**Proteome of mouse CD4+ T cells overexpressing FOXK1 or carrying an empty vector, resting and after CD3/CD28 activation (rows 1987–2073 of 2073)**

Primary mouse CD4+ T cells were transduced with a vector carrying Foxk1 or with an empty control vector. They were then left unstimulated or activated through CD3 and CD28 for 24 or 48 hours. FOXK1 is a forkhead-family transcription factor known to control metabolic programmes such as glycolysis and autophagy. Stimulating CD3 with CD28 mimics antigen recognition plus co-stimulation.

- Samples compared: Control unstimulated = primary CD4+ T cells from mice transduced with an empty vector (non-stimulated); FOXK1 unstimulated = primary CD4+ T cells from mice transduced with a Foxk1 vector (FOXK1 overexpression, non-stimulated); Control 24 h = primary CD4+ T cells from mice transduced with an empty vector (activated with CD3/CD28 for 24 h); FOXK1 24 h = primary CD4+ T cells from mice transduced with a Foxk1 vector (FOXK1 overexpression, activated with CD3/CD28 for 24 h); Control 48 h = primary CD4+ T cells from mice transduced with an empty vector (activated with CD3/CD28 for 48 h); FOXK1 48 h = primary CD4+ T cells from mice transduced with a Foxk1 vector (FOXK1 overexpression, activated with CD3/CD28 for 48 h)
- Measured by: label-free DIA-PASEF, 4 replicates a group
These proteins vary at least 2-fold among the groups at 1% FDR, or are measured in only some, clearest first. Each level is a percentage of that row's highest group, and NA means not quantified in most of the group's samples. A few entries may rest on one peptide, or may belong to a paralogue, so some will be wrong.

- Firrm — Control unstimulated = 100, FOXK1 unstimulated = 77, Control 24 h = 69, FOXK1 24 h = 45, Control 48 h = 52, FOXK1 48 h = NA
- Mrfap1 — Control unstimulated = 64, FOXK1 unstimulated = 55, Control 24 h = 86, FOXK1 24 h = 76, Control 48 h = 100, FOXK1 48 h = 48
- Chchd1 — Control unstimulated = 100, FOXK1 unstimulated = 68, Control 24 h = 81, FOXK1 24 h = 57, Control 48 h = 77, FOXK1 48 h = 46
- Pla2g12a — Control unstimulated = 39, FOXK1 unstimulated = 43, Control 24 h = 55, FOXK1 24 h = 62, Control 48 h = 100, FOXK1 48 h = 56
- Sec22a — Control unstimulated = 49, FOXK1 unstimulated = 52, Control 24 h = 63, FOXK1 24 h = 81, Control 48 h = 92, FOXK1 48 h = 100
- Nfya — Control unstimulated = 100, FOXK1 unstimulated = 85, Control 24 h = 73, FOXK1 24 h = 77, Control 48 h = 59, FOXK1 48 h = 47
- Thnsl2 — Control unstimulated = 100, FOXK1 unstimulated = 89, Control 24 h = 47, FOXK1 24 h = 58, Control 48 h = 44, FOXK1 48 h = 74
- Tubb1 — Control unstimulated = 100, FOXK1 unstimulated = 77, Control 24 h = 64, FOXK1 24 h = 56, Control 48 h = 58, FOXK1 48 h = 44
- H2-Q6 — Control unstimulated = 100, FOXK1 unstimulated = 88, Control 24 h = 83, FOXK1 24 h = 44, Control 48 h = 54, FOXK1 48 h = 46
- Ssr3 — Control unstimulated = 57, FOXK1 unstimulated = 61, Control 24 h = 100, FOXK1 24 h = 63, Control 48 h = 69, FOXK1 48 h = 40
- Cox19 — Control unstimulated = 67, FOXK1 unstimulated = 49, Control 24 h = 74, FOXK1 24 h = 71, Control 48 h = 100, FOXK1 48 h = 42
- Dnm1 — Control unstimulated = 100, FOXK1 unstimulated = NA, Control 24 h = 57, FOXK1 24 h = 51, Control 48 h = 42, FOXK1 48 h = 34
- Mtx3 — Control unstimulated = NA, FOXK1 unstimulated = 37, Control 24 h = 52, FOXK1 24 h = 99, Control 48 h = 85, FOXK1 48 h = 100
- Pknox1 — Control unstimulated = 100, FOXK1 unstimulated = 80, Control 24 h = 97, FOXK1 24 h = 72, Control 48 h = 52, FOXK1 48 h = 48
- Asb3 — Control unstimulated = 48, FOXK1 unstimulated = 61, Control 24 h = 56, FOXK1 24 h = 76, Control 48 h = 70, FOXK1 48 h = 100
- Nek4 — Control unstimulated = 88, FOXK1 unstimulated = 100, Control 24 h = 49, FOXK1 24 h = 68, Control 48 h = 64, FOXK1 48 h = 89
- Batf3 — Control unstimulated = 41, FOXK1 unstimulated = 56, Control 24 h = 41, FOXK1 24 h = 60, Control 48 h = 96, FOXK1 48 h = 100
- Shpk — Control unstimulated = 86, FOXK1 unstimulated = 100, Control 24 h = 61, FOXK1 24 h = 62, Control 48 h = 48, FOXK1 48 h = 69
- Havcr2 — Control unstimulated = NA, FOXK1 unstimulated = NA, Control 24 h = 59, FOXK1 24 h = 42, Control 48 h = 100, FOXK1 48 h = 48
- Hmces — Control unstimulated = 76, FOXK1 unstimulated = 100, Control 24 h = 68, FOXK1 24 h = 74, Control 48 h = 55, FOXK1 48 h = 49
- Pomk — Control unstimulated = 48, FOXK1 unstimulated = 43, Control 24 h = 62, FOXK1 24 h = 88, Control 48 h = 100, FOXK1 48 h = 94
- Ptgir — Control unstimulated = 49, FOXK1 unstimulated = 48, Control 24 h = 51, FOXK1 24 h = 61, Control 48 h = 79, FOXK1 48 h = 100
- Q8C3W1, Uncharacterized protein C1orf198 homolog — Control unstimulated = 76, FOXK1 unstimulated = 100, Control 24 h = 63, FOXK1 24 h = 57, Control 48 h = 39, FOXK1 48 h = 70
- Rwdd4 — Control unstimulated = 72, FOXK1 unstimulated = 70, Control 24 h = 100, FOXK1 24 h = 83, Control 48 h = 83, FOXK1 48 h = 39
- Csf2 — Control unstimulated = NA, FOXK1 unstimulated = NA, Control 24 h = 46, FOXK1 24 h = 84, Control 48 h = 52, FOXK1 48 h = 100
- Fam53c — Control unstimulated = 57, FOXK1 unstimulated = 50, Control 24 h = 94, FOXK1 24 h = 95, Control 48 h = 100, FOXK1 48 h = 72
- Slc25a4 — Control unstimulated = 69, FOXK1 unstimulated = 60, Control 24 h = 100, FOXK1 24 h = 67, Control 48 h = 99, FOXK1 48 h = 47
- Il3 — Control unstimulated = NA, FOXK1 unstimulated = NA, Control 24 h = 58, FOXK1 24 h = 54, Control 48 h = 100, FOXK1 48 h = 62
- Snx15 — Control unstimulated = 100, FOXK1 unstimulated = 79, Control 24 h = 87, FOXK1 24 h = 74, Control 48 h = 53, FOXK1 48 h = 39
- Q0VG49, Uncharacterized protein C15orf61 homolog — Control unstimulated = 42, FOXK1 unstimulated = 57, Control 24 h = 77, FOXK1 24 h = 74, Control 48 h = 94, FOXK1 48 h = 100
- Zfp41 — Control unstimulated = 100, FOXK1 unstimulated = 93, Control 24 h = 68, FOXK1 24 h = 65, Control 48 h = 45, FOXK1 48 h = NA
- Glce — Control unstimulated = 46, FOXK1 unstimulated = 52, Control 24 h = 66, FOXK1 24 h = 97, Control 48 h = 100, FOXK1 48 h = 100
- Bloc1s6 — Control unstimulated = NA, FOXK1 unstimulated = 39, Control 24 h = 53, FOXK1 24 h = 100, Control 48 h = 78, FOXK1 48 h = 47
- Trpc4ap — Control unstimulated = 53, FOXK1 unstimulated = 65, Control 24 h = 48, FOXK1 24 h = 61, Control 48 h = 72, FOXK1 48 h = 100
- Tbrg1 — Control unstimulated = 100, FOXK1 unstimulated = 76, Control 24 h = 94, FOXK1 24 h = 70, Control 48 h = 91, FOXK1 48 h = 44
- Atp8b4 — Control unstimulated = 41, FOXK1 unstimulated = 49, Control 24 h = 64, FOXK1 24 h = NA, Control 48 h = 100, FOXK1 48 h = 89
- Kmt2e — Control unstimulated = 100, FOXK1 unstimulated = 88, Control 24 h = 44, FOXK1 24 h = 43, Control 48 h = NA, FOXK1 48 h = NA
- 4833439L19Rik — Control unstimulated = 46, FOXK1 unstimulated = 67, Control 24 h = 61, FOXK1 24 h = 92, Control 48 h = 100, FOXK1 48 h = 88
- Rad51c — Control unstimulated = 98, FOXK1 unstimulated = 100, Control 24 h = 53, FOXK1 24 h = 48, Control 48 h = 44, FOXK1 48 h = NA
- Med11 — Control unstimulated = 50, FOXK1 unstimulated = 42, Control 24 h = 66, FOXK1 24 h = 68, Control 48 h = 76, FOXK1 48 h = 100
- Dusp19 — Control unstimulated = 74, FOXK1 unstimulated = 84, Control 24 h = 42, FOXK1 24 h = 64, Control 48 h = 55, FOXK1 48 h = 100
- Crcp — Control unstimulated = 45, FOXK1 unstimulated = 46, Control 24 h = 100, FOXK1 24 h = 74, Control 48 h = 97, FOXK1 48 h = 50
- Tfcp2 — Control unstimulated = 79, FOXK1 unstimulated = 100, Control 24 h = 50, FOXK1 24 h = 56, Control 48 h = 42, FOXK1 48 h = 59
- Rab11fip4 — Control unstimulated = 51, FOXK1 unstimulated = 63, Control 24 h = 54, FOXK1 24 h = 94, Control 48 h = 49, FOXK1 48 h = 100
- Col15a1 — Control unstimulated = 45, FOXK1 unstimulated = 42, Control 24 h = 65, FOXK1 24 h = 100, Control 48 h = 94, FOXK1 48 h = 99
- Hdac5 — Control unstimulated = 100, FOXK1 unstimulated = 67, Control 24 h = 47, FOXK1 24 h = 45, Control 48 h = NA, FOXK1 48 h = NA
- Leprotl1 — Control unstimulated = 55, FOXK1 unstimulated = 44, Control 24 h = 60, FOXK1 24 h = 55, Control 48 h = 100, FOXK1 48 h = 67
- Miga2 — Control unstimulated = 65, FOXK1 unstimulated = 47, Control 24 h = 72, FOXK1 24 h = 63, Control 48 h = 100, FOXK1 48 h = NA
- Znf827 — Control unstimulated = NA, FOXK1 unstimulated = 46, Control 24 h = 70, FOXK1 24 h = 100, Control 48 h = 59, FOXK1 48 h = 92
- Ptp4a1 — Control unstimulated = 43, FOXK1 unstimulated = 58, Control 24 h = 70, FOXK1 24 h = 100, Control 48 h = 69, FOXK1 48 h = 95
- F13b — Control unstimulated = 60, FOXK1 unstimulated = 100, Control 24 h = 54, FOXK1 24 h = 45, Control 48 h = 57, FOXK1 48 h = 54
- Slx4 — Control unstimulated = 90, FOXK1 unstimulated = 100, Control 24 h = 63, FOXK1 24 h = 65, Control 48 h = 49, FOXK1 48 h = 75
- Dnmbp — Control unstimulated = 100, FOXK1 unstimulated = 94, Control 24 h = 71, FOXK1 24 h = 67, Control 48 h = 46, FOXK1 48 h = 82
- Tep1 — Control unstimulated = 63, FOXK1 unstimulated = 44, Control 24 h = 46, FOXK1 24 h = 74, Control 48 h = 88, FOXK1 48 h = 100
- mt-Co3 — Control unstimulated = 50, FOXK1 unstimulated = 45, Control 24 h = 88, FOXK1 24 h = 59, Control 48 h = 82, FOXK1 48 h = 100
- Uhmk1 — Control unstimulated = 54, FOXK1 unstimulated = 48, Control 24 h = 51, FOXK1 24 h = 74, Control 48 h = 63, FOXK1 48 h = 100
- Vkorc1 — Control unstimulated = 55, FOXK1 unstimulated = 60, Control 24 h = 69, FOXK1 24 h = 50, Control 48 h = 100, FOXK1 48 h = 83
- Tmub1 — Control unstimulated = 100, FOXK1 unstimulated = 83, Control 24 h = 68, FOXK1 24 h = 52, Control 48 h = 76, FOXK1 48 h = 48
- D2hgdh — Control unstimulated = 99, FOXK1 unstimulated = 77, Control 24 h = 100, FOXK1 24 h = 76, Control 48 h = 70, FOXK1 48 h = 48
- Ccnc — Control unstimulated = 81, FOXK1 unstimulated = 83, Control 24 h = 100, FOXK1 24 h = 76, Control 48 h = 82, FOXK1 48 h = 45
- Dgcr2 — Control unstimulated = 43, FOXK1 unstimulated = 50, Control 24 h = 81, FOXK1 24 h = 94, Control 48 h = 100, FOXK1 48 h = 87
- Eeig2 — Control unstimulated = 100, FOXK1 unstimulated = 54, Control 24 h = 44, FOXK1 24 h = NA, Control 48 h = NA, FOXK1 48 h = NA
- Kdelr1 — Control unstimulated = 44, FOXK1 unstimulated = 49, Control 24 h = 84, FOXK1 24 h = 82, Control 48 h = 100, FOXK1 48 h = 89
- Col2a1 — Control unstimulated = 43, FOXK1 unstimulated = 45, Control 24 h = 86, FOXK1 24 h = 72, Control 48 h = 100, FOXK1 48 h = 67
- Gdpd5 — Control unstimulated = NA, FOXK1 unstimulated = NA, Control 24 h = 44, FOXK1 24 h = 69, Control 48 h = 62, FOXK1 48 h = 100
- Erg28 — Control unstimulated = 73, FOXK1 unstimulated = 74, Control 24 h = 100, FOXK1 24 h = 71, Control 48 h = 81, FOXK1 48 h = 50
- Plaur — Control unstimulated = NA, FOXK1 unstimulated = NA, Control 24 h = 100, FOXK1 24 h = 49, Control 48 h = 84, FOXK1 48 h = 86
- Igf1 — Control unstimulated = 100, FOXK1 unstimulated = 81, Control 24 h = 48, FOXK1 24 h = 54, Control 48 h = NA, FOXK1 48 h = 74
- Zfyve16 — Control unstimulated = 51, FOXK1 unstimulated = 48, Control 24 h = 59, FOXK1 24 h = 77, Control 48 h = 77, FOXK1 48 h = 100
- Vtn — Control unstimulated = 56, FOXK1 unstimulated = 49, Control 24 h = 81, FOXK1 24 h = 59, Control 48 h = 100, FOXK1 48 h = 89
- Trmt2b — Control unstimulated = 77, FOXK1 unstimulated = 48, Control 24 h = 47, FOXK1 24 h = 59, Control 48 h = 85, FOXK1 48 h = 100
- Tbc1d2 — Control unstimulated = 60, FOXK1 unstimulated = 61, Control 24 h = 45, FOXK1 24 h = 48, Control 48 h = 100, FOXK1 48 h = 73
- Chst2 — Control unstimulated = 49, FOXK1 unstimulated = 58, Control 24 h = 77, FOXK1 24 h = 100, Control 48 h = 92, FOXK1 48 h = 80
- Ing3 — Control unstimulated = 100, FOXK1 unstimulated = 66, Control 24 h = 58, FOXK1 24 h = 60, Control 48 h = 50, FOXK1 48 h = 50
- Mrps6 — Control unstimulated = 65, FOXK1 unstimulated = 58, Control 24 h = 100, FOXK1 24 h = 66, Control 48 h = 89, FOXK1 48 h = 49
- Mocs2 — Control unstimulated = NA, FOXK1 unstimulated = 100, Control 24 h = 96, FOXK1 24 h = 61, Control 48 h = 53, FOXK1 48 h = 50
- Ptgfrn — Control unstimulated = 55, FOXK1 unstimulated = 50, Control 24 h = 76, FOXK1 24 h = 100, Control 48 h = 83, FOXK1 48 h = 80
- Gskip — Control unstimulated = 88, FOXK1 unstimulated = 100, Control 24 h = 73, FOXK1 24 h = 82, Control 48 h = 66, FOXK1 48 h = 49
- Snx19 — Control unstimulated = 59, FOXK1 unstimulated = 49, Control 24 h = 55, FOXK1 24 h = 61, Control 48 h = 74, FOXK1 48 h = 100
- Senp8 — Control unstimulated = 50, FOXK1 unstimulated = 100, Control 24 h = 54, FOXK1 24 h = 60, Control 48 h = 48, FOXK1 48 h = 65
- Arln — Control unstimulated = 74, FOXK1 unstimulated = 94, Control 24 h = 97, FOXK1 24 h = 94, Control 48 h = 100, FOXK1 48 h = 50
- Mrm1 — Control unstimulated = 59, FOXK1 unstimulated = 73, Control 24 h = 100, FOXK1 24 h = 92, Control 48 h = 68, FOXK1 48 h = 49
- Lhfpl4 — Control unstimulated = 100, FOXK1 unstimulated = NA, Control 24 h = 66, FOXK1 24 h = 58, Control 48 h = 59, FOXK1 48 h = 54
- AU041133 — Control unstimulated = NA, FOXK1 unstimulated = 100, Control 24 h = 99, FOXK1 24 h = 83, Control 48 h = 86, FOXK1 48 h = 85
- Fam222b — Control unstimulated = NA, FOXK1 unstimulated = NA, Control 24 h = NA, FOXK1 24 h = 79, Control 48 h = 100, FOXK1 48 h = 74
- Trim23 — Control unstimulated = NA, FOXK1 unstimulated = 86, Control 24 h = NA, FOXK1 24 h = 81, Control 48 h = NA, FOXK1 48 h = 100
- Zfp82 — Control unstimulated = 100, FOXK1 unstimulated = 86, Control 24 h = 91, FOXK1 24 h = 86, Control 48 h = 90, FOXK1 48 h = NA